== Metabolite levels in wild-type and Hif1a-deficient mouse bone marrow-derived macrophages, resting or activated with LPS plus IFN-gamma ==

Wild-type and Hif1a-deficient bone marrow-derived macrophages were left in vehicle or stimulated for 18 hours with LPS and IFN-γ. This stimulation drives pro-inflammatory (M1-like) activation. HIF-1α, a transcription factor, supports the switch to aerobic glycolysis and the rewiring of mitochondrial metabolism that accompany this state. Small polar metabolites and lipids in the cell pellets were measured by gas chromatography–time-of-flight mass spectrometry.

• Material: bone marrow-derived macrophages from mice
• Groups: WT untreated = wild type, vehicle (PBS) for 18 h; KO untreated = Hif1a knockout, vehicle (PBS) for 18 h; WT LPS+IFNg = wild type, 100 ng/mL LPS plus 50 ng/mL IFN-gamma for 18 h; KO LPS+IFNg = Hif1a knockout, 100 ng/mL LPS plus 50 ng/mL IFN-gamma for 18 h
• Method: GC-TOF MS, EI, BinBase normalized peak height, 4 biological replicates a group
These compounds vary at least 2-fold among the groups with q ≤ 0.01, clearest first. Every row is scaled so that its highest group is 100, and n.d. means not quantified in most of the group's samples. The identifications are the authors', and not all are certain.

Citric acid: WT untreated = 4, KO untreated = 3, WT LPS+IFNg = 100, KO LPS+IFNg = 84; Cystine: WT untreated = 15, KO untreated = 8, WT LPS+IFNg = 100, KO LPS+IFNg = 62; Hexose 6-phosphate: WT untreated = 17, KO untreated = 12, WT LPS+IFNg = 100, KO LPS+IFNg = 46; Hypoxanthine: WT untreated = 12, KO untreated = 10, WT LPS+IFNg = 100, KO LPS+IFNg = 92; CMP: WT untreated = 92, KO untreated = 100, WT LPS+IFNg = 21, KO LPS+IFNg = 13; Pyrophosphate: WT untreated = 100, KO untreated = 95, WT LPS+IFNg = 19, KO LPS+IFNg = 18; Aconitic acid: WT untreated = 26, KO untreated = 14, WT LPS+IFNg = 100, KO LPS+IFNg = 83; Inosine monophosphate: WT untreated = 56, KO untreated = 100, WT LPS+IFNg = 31, KO LPS+IFNg = 8; Sphingosine: WT untreated = 51, KO untreated = 100, WT LPS+IFNg = 17, KO LPS+IFNg = 19; Inosine: WT untreated = 12, KO untreated = 9, WT LPS+IFNg = 64, KO LPS+IFNg = 100; Aspartic acid: WT untreated = 43, KO untreated = 100, WT LPS+IFNg = 19, KO LPS+IFNg = 21; Uric acid: WT untreated = 64, KO untreated = 100, WT LPS+IFNg = 33, KO LPS+IFNg = 19; Putrescine: WT untreated = 24, KO untreated = 30, WT LPS+IFNg = 100, KO LPS+IFNg = 46; Glutamic acid: WT untreated = 42, KO untreated = 100, WT LPS+IFNg = 27, KO LPS+IFNg = 21; Serine: WT untreated = 41, KO untreated = 38, WT LPS+IFNg = 100, KO LPS+IFNg = 61; Histidine: WT untreated = 22, KO untreated = 32, WT LPS+IFNg = 100, KO LPS+IFNg = 27; Uracil: WT untreated = 62, KO untreated = 100, WT LPS+IFNg = 39, KO LPS+IFNg = 31; Adenine: WT untreated = 40, KO untreated = 44, WT LPS+IFNg = 100, KO LPS+IFNg = 85; Glutamine: WT untreated = 28, KO untreated = 31, WT LPS+IFNg = 100, KO LPS+IFNg = 33; Threonine: WT untreated = 35, KO untreated = 49, WT LPS+IFNg = 100, KO LPS+IFNg = 68; Ribitol: WT untreated = 27, KO untreated = 34, WT LPS+IFNg = 100, KO LPS+IFNg = 45.
Ribose: WT untreated = 51, KO untreated = 38, WT LPS+IFNg = 100, KO LPS+IFNg = 83; Palmitoleic acid: WT untreated = 39, KO untreated = 29, WT LPS+IFNg = 73, KO LPS+IFNg = 100; Nicotinamide: WT untreated = 30, KO untreated = 30, WT LPS+IFNg = 100, KO LPS+IFNg = 52; Glycerol 3-phosphate: WT untreated = 100, KO untreated = 62, WT LPS+IFNg = 88, KO LPS+IFNg = 41; Methylmaleic acid: WT untreated = 100, KO untreated = 24, WT LPS+IFNg = 33, KO LPS+IFNg = 37; Glycyl-Tyrosine: WT untreated = 100, KO untreated = 60, WT LPS+IFNg = 32, KO LPS+IFNg = 30; N-Acetylaspartic acid: WT untreated = 100, KO untreated = 39, WT LPS+IFNg = 41, KO LPS+IFNg = 26; UDP-N-acetylglucosamine: WT untreated = 93, KO untreated = 100, WT LPS+IFNg = 48, KO LPS+IFNg = 32; Myristic acid: WT untreated = 48, KO untreated = 45, WT LPS+IFNg = 77, KO LPS+IFNg = 100; Levoglucosan: WT untreated = 100, KO untreated = 54, WT LPS+IFNg = 34, KO LPS+IFNg = 51; Pyruvic acid: WT untreated = 100, KO untreated = 89, WT LPS+IFNg = 44, KO LPS+IFNg = 48; 5'-Methylthioadenosine: WT untreated = 44, KO untreated = 47, WT LPS+IFNg = 71, KO LPS+IFNg = 100; Sorbitol: WT untreated = 100, KO untreated = 84, WT LPS+IFNg = 68, KO LPS+IFNg = 41; AMP: WT untreated = 74, KO untreated = 100, WT LPS+IFNg = 61, KO LPS+IFNg = 38; Malic acid: WT untreated = 96, KO untreated = 100, WT LPS+IFNg = 53, KO LPS+IFNg = 41; Xanthine: WT untreated = 62, KO untreated = 46, WT LPS+IFNg = 99, KO LPS+IFNg = 100; Proline: WT untreated = 43, KO untreated = 100, WT LPS+IFNg = 92, KO LPS+IFNg = 77; Ethanolamine: WT untreated = 89, KO untreated = 100, WT LPS+IFNg = 54, KO LPS+IFNg = 48.

Citric and aconitic acid climb steeply on LPS plus IFN-γ in both genotypes, consistent with the known break in the TCA cycle at isocitrate dehydrogenase in activated macrophages. The purine breakdown products inosine and hypoxanthine, and hexose 6-phosphate, also rise with activation. Among resting cells, aspartate, glutamate and IMP are highest in the Hif1a-deficient macrophages.